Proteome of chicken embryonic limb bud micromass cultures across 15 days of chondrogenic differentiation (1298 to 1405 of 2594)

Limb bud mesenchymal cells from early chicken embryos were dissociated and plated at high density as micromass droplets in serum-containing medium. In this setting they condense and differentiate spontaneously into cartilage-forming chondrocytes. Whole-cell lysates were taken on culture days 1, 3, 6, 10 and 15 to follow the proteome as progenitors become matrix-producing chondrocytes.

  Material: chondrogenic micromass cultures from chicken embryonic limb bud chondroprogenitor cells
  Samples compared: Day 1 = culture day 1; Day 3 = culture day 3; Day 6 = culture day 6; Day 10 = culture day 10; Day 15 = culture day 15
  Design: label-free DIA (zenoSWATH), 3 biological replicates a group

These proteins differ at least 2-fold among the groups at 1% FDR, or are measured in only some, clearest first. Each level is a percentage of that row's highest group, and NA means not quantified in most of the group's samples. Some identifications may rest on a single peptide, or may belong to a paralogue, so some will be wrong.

{"gene": "RCJMB04_24a4", "protein_name": "GOLD domain-containing protein", "Day 1": 71, "Day 3": 30, "Day 6": 29, "Day 10": 95, "Day 15": 100}
{"gene": "PURG", "protein_name": "Uncharacterized protein", "Day 1": 54, "Day 3": 65, "Day 6": 26, "Day 10": 100, "Day 15": 93}
{"gene": "DNAJB11", "protein_name": "J domain-containing protein", "Day 1": 41, "Day 3": 53, "Day 6": 73, "Day 10": 100, "Day 15": 77}
{"gene": "NACA", "protein_name": "NAC-A/B domain-containing protein", "Day 1": 100, "Day 3": 51, "Day 6": 49, "Day 10": 43, "Day 15": 55}
{"gene": "BNIP1", "protein_name": "Uncharacterized protein", "Day 1": 67, "Day 3": 67, "Day 6": 31, "Day 10": 80, "Day 15": 100}
{"gene": "SRP9", "protein_name": "Signal recognition particle 9 kDa protein", "Day 1": 46, "Day 3": 58, "Day 6": 73, "Day 10": 86, "Day 15": 100}
{"gene": "GOLGA4", "protein_name": "GRIP domain-containing protein", "Day 1": 36, "Day 3": 55, "Day 6": 62, "Day 10": 99, "Day 15": 100}
{"gene": "BANF1", "protein_name": "Uncharacterized protein", "Day 1": 31, "Day 3": 47, "Day 6": 68, "Day 10": 96, "Day 15": 100}
{"gene": "NDUFA2", "protein_name": "NADH dehydrogenase [ubiquinone] 1 alpha subcomplex subunit 2", "Day 1": 100, "Day 3": 66, "Day 6": 38, "Day 10": 48, "Day 15": 44}
{"gene": "TLN1", "protein_name": "Talin-1", "Day 1": 46, "Day 3": 61, "Day 6": 100, "Day 10": 74, "Day 15": 90}
{"gene": "NIPSNAP3A", "protein_name": "Uncharacterized protein", "Day 1": 38, "Day 3": 57, "Day 6": 63, "Day 10": 70, "Day 15": 100}
{"gene": "RSRC2", "protein_name": "SMAP domain-containing protein", "Day 1": 100, "Day 3": 43, "Day 6": "NA", "Day 10": "NA", "Day 15": 26}
{"gene": "RCJMB04_3h16", "protein_name": "SR-related CTD associated factor 4", "Day 1": 100, "Day 3": 29, "Day 6": "NA", "Day 10": 15, "Day 15": 20}
{"gene": "PGK2", "protein_name": "Phosphoglycerate kinase", "Day 1": 46, "Day 3": 44, "Day 6": 39, "Day 10": 74, "Day 15": 100}
{"gene": "PACS1", "protein_name": "Uncharacterized protein", "Day 1": 75, "Day 3": 100, "Day 6": 75, "Day 10": 59, "Day 15": 40}
{"gene": "BCLAF1", "protein_name": "Uncharacterized protein", "Day 1": 100, "Day 3": 46, "Day 6": 41, "Day 10": 36, "Day 15": 40}
{"gene": "PRDM11", "protein_name": "SET domain-containing protein", "Day 1": 70, "Day 3": 78, "Day 6": 100, "Day 10": 55, "Day 15": 24}
{"gene": "LRRC47", "protein_name": "B3_4 domain-containing protein", "Day 1": 100, "Day 3": 88, "Day 6": 39, "Day 10": 91, "Day 15": 74}
{"gene": "CANX", "protein_name": "Uncharacterized protein", "Day 1": 39, "Day 3": 39, "Day 6": 59, "Day 10": 81, "Day 15": 100}
{"gene": "CRYL1", "protein_name": "Uncharacterized protein", "Day 1": "NA", "Day 3": 22, "Day 6": 51, "Day 10": 100, "Day 15": 86}
{"gene": "NEK1", "protein_name": "Protein kinase domain-containing protein", "Day 1": 100, "Day 3": 80, "Day 6": 49, "Day 10": 39, "Day 15": 25}
{"gene": "RWDD1", "protein_name": "RWD domain-containing protein", "Day 1": 100, "Day 3": 38, "Day 6": 36, "Day 10": 46, "Day 15": 64}
{"gene": "CKAP2", "protein_name": "Uncharacterized protein", "Day 1": 100, "Day 3": 36, "Day 6": 16, "Day 10": "NA", "Day 15": "NA"}
{"gene": "ZMPSTE24", "protein_name": "CAAX prenyl protease", "Day 1": 42, "Day 3": 55, "Day 6": 62, "Day 10": 76, "Day 15": 100}
{"gene": "TOP1", "protein_name": "DNA topoisomerase I", "Day 1": 100, "Day 3": 82, "Day 6": 73, "Day 10": 59, "Day 15": 49}
{"gene": "SEC24C", "protein_name": "Uncharacterized protein", "Day 1": 47, "Day 3": 72, "Day 6": 97, "Day 10": 100, "Day 15": 100}
{"gene": "PSMD10", "protein_name": "ANK_REP_REGION domain-containing protein", "Day 1": 100, "Day 3": 33, "Day 6": 37, "Day 10": 37, "Day 15": 24}
{"gene": "CENPE", "protein_name": "Kinesin motor domain-containing protein", "Day 1": 100, "Day 3": 33, "Day 6": 34, "Day 10": 44, "Day 15": 49}
{"gene": "SCLY", "protein_name": "Aminotran_5 domain-containing protein", "Day 1": 33, "Day 3": 65, "Day 6": 75, "Day 10": 100, "Day 15": 79}
{"gene": "SPCS1", "protein_name": "Microsomal signal peptidase 12 kDa subunit", "Day 1": 74, "Day 3": 51, "Day 6": 40, "Day 10": 88, "Day 15": 100}
{"gene": "CYGB", "protein_name": "Cytoglobin", "Day 1": 100, "Day 3": 96, "Day 6": 67, "Day 10": 86, "Day 15": 39}
{"gene": "INTS8", "protein_name": "Uncharacterized protein", "Day 1": 98, "Day 3": 100, "Day 6": 76, "Day 10": 52, "Day 15": 46}
{"gene": "VMP1", "protein_name": "Uncharacterized protein", "Day 1": 40, "Day 3": 44, "Day 6": 48, "Day 10": 70, "Day 15": 100}
{"gene": "PAPSS1", "protein_name": "3'-phosphoadenosine-5'-phosphosulfate synthase", "Day 1": 43, "Day 3": 49, "Day 6": 65, "Day 10": 100, "Day 15": 70}
{"gene": "RBP5", "protein_name": "Uncharacterized protein", "Day 1": 80, "Day 3": 100, "Day 6": 78, "Day 10": 51, "Day 15": 33}
{"gene": "BAG1", "protein_name": "BAG family molecular chaperone regulator 1", "Day 1": 46, "Day 3": 83, "Day 6": 98, "Day 10": 100, "Day 15": 99}
{"gene": "TCEA2", "protein_name": "Uncharacterized protein", "Day 1": 100, "Day 3": 85, "Day 6": 56, "Day 10": 33, "Day 15": "NA"}
{"gene": "TMEM33", "protein_name": "Uncharacterized protein", "Day 1": 44, "Day 3": 61, "Day 6": 61, "Day 10": 84, "Day 15": 100}
{"gene": "ATP6V1G1", "protein_name": "V-type proton ATPase subunit G", "Day 1": 40, "Day 3": 35, "Day 6": 16, "Day 10": 61, "Day 15": 100}
{"gene": "Q90994", "protein_name": "Alternatively spliced tenascin 190, 200 and 230 kd variants", "Day 1": 50, "Day 3": 37, "Day 6": 32, "Day 10": 100, "Day 15": 64}
{"gene": "DUS3L", "protein_name": "tRNA-dihydrouridine(47) synthase", "Day 1": 100, "Day 3": 56, "Day 6": 41, "Day 10": 29, "Day 15": "NA"}
{"gene": "RBM19", "protein_name": "Uncharacterized protein", "Day 1": 100, "Day 3": 43, "Day 6": 33, "Day 10": 36, "Day 15": 38}
{"gene": "TDP1", "protein_name": "Uncharacterized protein", "Day 1": 75, "Day 3": 100, "Day 6": 79, "Day 10": 54, "Day 15": 42}
{"gene": "LOC418170", "protein_name": "Aldo_ket_red domain-containing protein", "Day 1": 44, "Day 3": 78, "Day 6": 100, "Day 10": 68, "Day 15": 80}
{"gene": "RCJMB04_35b4", "protein_name": "SURF6 domain-containing protein", "Day 1": 100, "Day 3": 69, "Day 6": 31, "Day 10": 35, "Day 15": 40}
{"gene": "LMNB1", "protein_name": "IF rod domain-containing protein", "Day 1": 49, "Day 3": 43, "Day 6": 56, "Day 10": 84, "Day 15": 100}
{"gene": "POLE3", "protein_name": "CBFD_NFYB_HMF domain-containing protein", "Day 1": 100, "Day 3": 74, "Day 6": 56, "Day 10": 54, "Day 15": 39}
{"gene": "ACOT13", "protein_name": "4HBT domain-containing protein", "Day 1": 42, "Day 3": 48, "Day 6": 66, "Day 10": 75, "Day 15": 100}
{"gene": "A0A1D5PZY7", "protein_name": "WD_REPEATS_REGION domain-containing protein", "Day 1": 37, "Day 3": 90, "Day 6": 100, "Day 10": 74, "Day 15": 69}
{"gene": "HEMK1", "protein_name": "Uncharacterized protein", "Day 1": 100, "Day 3": 18, "Day 6": 33, "Day 10": 30, "Day 15": "NA"}
{"gene": "TXNDC17", "protein_name": "Thioredoxin domain-containing protein 17", "Day 1": 39, "Day 3": 67, "Day 6": 83, "Day 10": 75, "Day 15": 100}
{"gene": "MRTO4", "protein_name": "Ribosome assembly factor mrt4", "Day 1": 100, "Day 3": 69, "Day 6": 50, "Day 10": 47, "Day 15": 59}
{"gene": "ACBD3", "protein_name": "Uncharacterized protein", "Day 1": 45, "Day 3": 68, "Day 6": 84, "Day 10": 96, "Day 15": 100}
{"gene": "AKR1E2", "protein_name": "Aldo_ket_red domain-containing protein", "Day 1": 46, "Day 3": 94, "Day 6": 100, "Day 10": 85, "Day 15": 74}
{"gene": "RECK", "protein_name": "Reversion-inducing cysteine-rich protein with Kazal motifs", "Day 1": 100, "Day 3": 90, "Day 6": 47, "Day 10": 26, "Day 15": "NA"}
{"gene": "FGGY", "protein_name": "Uncharacterized protein", "Day 1": 100, "Day 3": 71, "Day 6": 68, "Day 10": "NA", "Day 15": 23}
{"gene": "IFI35", "protein_name": "Uncharacterized protein", "Day 1": 31, "Day 3": 65, "Day 6": 80, "Day 10": 66, "Day 15": 100}
{"gene": "ACY1", "protein_name": "N-acyl-L-amino-acid amidohydrolase", "Day 1": 45, "Day 3": 100, "Day 6": 91, "Day 10": 77, "Day 15": 71}
{"gene": "PDIA5", "protein_name": "Uncharacterized protein", "Day 1": 49, "Day 3": 70, "Day 6": 96, "Day 10": 99, "Day 15": 100}
{"gene": "GOPC", "protein_name": "PDZ domain-containing protein", "Day 1": 46, "Day 3": 64, "Day 6": 71, "Day 10": 99, "Day 15": 100}
{"gene": "DPYSL3", "protein_name": "Amidohydro-rel domain-containing protein", "Day 1": 46, "Day 3": 86, "Day 6": 100, "Day 10": 77, "Day 15": 82}
{"gene": "LANCL2", "protein_name": "Uncharacterized protein", "Day 1": 33, "Day 3": 54, "Day 6": 78, "Day 10": 77, "Day 15": 100}
{"gene": "MECR", "protein_name": "PKS_ER domain-containing protein", "Day 1": 100, "Day 3": 58, "Day 6": 31, "Day 10": 62, "Day 15": 44}
{"gene": "KLC2", "protein_name": "Kinesin light chain", "Day 1": 100, "Day 3": 54, "Day 6": 38, "Day 10": 51, "Day 15": 47}
{"gene": "CBFB", "protein_name": "Uncharacterized protein", "Day 1": 41, "Day 3": 79, "Day 6": 86, "Day 10": 100, "Day 15": 88}
{"gene": "A0A3Q2UHC9", "protein_name": "Uncharacterized protein", "Day 1": 46, "Day 3": 93, "Day 6": 89, "Day 10": 100, "Day 15": 94}
{"gene": "HPS3", "protein_name": "Uncharacterized protein", "Day 1": 100, "Day 3": 22, "Day 6": 32, "Day 10": 32, "Day 15": 27}
{"gene": "MYO7L2", "protein_name": "Myosin motor domain-containing protein", "Day 1": 21, "Day 3": 78, "Day 6": 86, "Day 10": 100, "Day 15": 40}
{"gene": "NOP2", "protein_name": "SAM_MT_RSMB_NOP domain-containing protein", "Day 1": 100, "Day 3": 61, "Day 6": 48, "Day 10": 46, "Day 15": 54}
{"gene": "FADD", "protein_name": "Uncharacterized protein", "Day 1": 48, "Day 3": 64, "Day 6": 49, "Day 10": 83, "Day 15": 100}
{"gene": "HSPA4", "protein_name": "Heat shock 70 kDa protein 4", "Day 1": 100, "Day 3": 75, "Day 6": 72, "Day 10": 51, "Day 15": 48}
{"gene": "OXCT1", "protein_name": "Succinyl-CoA:3-ketoacid-coenzyme A transferase", "Day 1": 100, "Day 3": 35, "Day 6": 51, "Day 10": 58, "Day 15": 56}
{"gene": "UCK2", "protein_name": "Uridine-cytidine kinase", "Day 1": 100, "Day 3": 78, "Day 6": 27, "Day 10": 83, "Day 15": 88}
{"gene": "KDM5B", "protein_name": "[Histone H3]-trimethyl-L-lysine(4) demethylase", "Day 1": 100, "Day 3": 84, "Day 6": 26, "Day 10": 30, "Day 15": "NA"}
{"gene": "BCL11A", "protein_name": "Uncharacterized protein", "Day 1": 100, "Day 3": 67, "Day 6": 23, "Day 10": "NA", "Day 15": "NA"}
{"gene": "ACTR2", "protein_name": "Actin-related protein 2", "Day 1": 48, "Day 3": 55, "Day 6": 77, "Day 10": 78, "Day 15": 100}
{"gene": "GFPT1", "protein_name": "Glutamine--fructose-6-phosphate transaminase (isomerizing)", "Day 1": 50, "Day 3": 58, "Day 6": 48, "Day 10": 100, "Day 15": 90}
{"gene": "UNG", "protein_name": "Uracil-DNA glycosylase", "Day 1": 100, "Day 3": 78, "Day 6": "NA", "Day 10": 23, "Day 15": "NA"}
{"gene": "NUP107", "protein_name": "Nuclear pore complex protein", "Day 1": 100, "Day 3": 46, "Day 6": 44, "Day 10": 43, "Day 15": 46}
{"gene": "SLC25A1", "protein_name": "Uncharacterized protein", "Day 1": 45, "Day 3": 66, "Day 6": 88, "Day 10": 88, "Day 15": 100}
{"gene": "RSU1", "protein_name": "Uncharacterized protein", "Day 1": 92, "Day 3": 44, "Day 6": 100, "Day 10": 54, "Day 15": 45}
{"gene": "LPCAT3", "protein_name": "Uncharacterized protein", "Day 1": 35, "Day 3": 72, "Day 6": 73, "Day 10": 88, "Day 15": 100}
{"gene": "A0A3Q2U807", "protein_name": "Creatine kinase", "Day 1": 36, "Day 3": 97, "Day 6": 56, "Day 10": 100, "Day 15": "NA"}
{"gene": "GR", "protein_name": "Glucocorticoid receptor", "Day 1": 40, "Day 3": 84, "Day 6": 100, "Day 10": 57, "Day 15": 29}
{"gene": "MED12", "protein_name": "Med12 domain-containing protein", "Day 1": 100, "Day 3": 73, "Day 6": 50, "Day 10": 43, "Day 15": 32}
{"gene": "NEK9", "protein_name": "Protein kinase domain-containing protein", "Day 1": 76, "Day 3": 100, "Day 6": 78, "Day 10": 57, "Day 15": 44}
{"gene": "Rab23", "protein_name": "Ras-related protein Rab-23", "Day 1": 43, "Day 3": 62, "Day 6": 81, "Day 10": 92, "Day 15": 100}
{"gene": "CPSF6", "protein_name": "Cleavage and polyadenylation specificity factor subunit 6", "Day 1": 100, "Day 3": 51, "Day 6": 61, "Day 10": 51, "Day 15": 43}
{"gene": "TCF7L1", "protein_name": "HMG box domain-containing protein", "Day 1": 100, "Day 3": 62, "Day 6": 41, "Day 10": 41, "Day 15": 29}
{"gene": "ACTL6A", "protein_name": "Uncharacterized protein", "Day 1": 83, "Day 3": 100, "Day 6": 80, "Day 10": 51, "Day 15": 47}
{"gene": "ATAD3B", "protein_name": "AAA domain-containing protein", "Day 1": 100, "Day 3": 45, "Day 6": 46, "Day 10": 59, "Day 15": 64}
{"gene": "STK25", "protein_name": "Protein kinase domain-containing protein", "Day 1": 97, "Day 3": 30, "Day 6": 47, "Day 10": 100, "Day 15": 60}
{"gene": "NPM3", "protein_name": "Nucleoplasmin domain-containing protein", "Day 1": 77, "Day 3": 57, "Day 6": 45, "Day 10": 68, "Day 15": 100}
{"gene": "TSFM", "protein_name": "EF_TS domain-containing protein", "Day 1": 100, "Day 3": 50, "Day 6": 52, "Day 10": 57, "Day 15": 43}
{"gene": "ANXA7", "protein_name": "Annexin", "Day 1": 43, "Day 3": 43, "Day 6": 82, "Day 10": 100, "Day 15": 91}
{"gene": "FAM49A", "protein_name": "DUF1394 domain-containing protein", "Day 1": 100, "Day 3": 82, "Day 6": 34, "Day 10": 22, "Day 15": 27}
{"gene": "LASP1", "protein_name": "LIM and SH3 domain protein 1", "Day 1": 100, "Day 3": 29, "Day 6": 46, "Day 10": 50, "Day 15": 65}
{"gene": "CLMN", "protein_name": "Uncharacterized protein", "Day 1": 92, "Day 3": 100, "Day 6": 34, "Day 10": "NA", "Day 15": "NA"}
{"gene": "LOC112529929", "protein_name": "IF rod domain-containing protein", "Day 1": 39, "Day 3": 24, "Day 6": 26, "Day 10": 100, "Day 15": 67}
{"gene": "TPR", "protein_name": "Nucleoprotein TPR", "Day 1": 100, "Day 3": 62, "Day 6": 43, "Day 10": 63, "Day 15": 71}
{"gene": "CCT5", "protein_name": "CCT-epsilon", "Day 1": 100, "Day 3": 55, "Day 6": 49, "Day 10": 50, "Day 15": 60}
{"gene": "EPHX1L", "protein_name": "Epoxide hydrolase", "Day 1": 37, "Day 3": 67, "Day 6": 61, "Day 10": 61, "Day 15": 100}
{"gene": "STRBP", "protein_name": "Spermatid perinuclear RNA-binding protein", "Day 1": 90, "Day 3": 88, "Day 6": 100, "Day 10": 58, "Day 15": 39}
{"gene": "PTX3", "protein_name": "LamGL domain-containing protein", "Day 1": 24, "Day 3": 23, "Day 6": 38, "Day 10": 100, "Day 15": 58}
{"gene": "SEPTIN9", "protein_name": "Septin-type G domain-containing protein", "Day 1": 100, "Day 3": 85, "Day 6": 49, "Day 10": 62, "Day 15": 65}
{"gene": "NCKIPSD", "protein_name": "SH3 domain-containing protein", "Day 1": 82, "Day 3": 100, "Day 6": 67, "Day 10": 49, "Day 15": 31}
{"gene": "CASP6", "protein_name": "Caspase-6", "Day 1": 43, "Day 3": 72, "Day 6": 100, "Day 10": 68, "Day 15": 57}
{"gene": "PSAP", "protein_name": "Prosaposin", "Day 1": 31, "Day 3": 39, "Day 6": 48, "Day 10": 82, "Day 15": 100}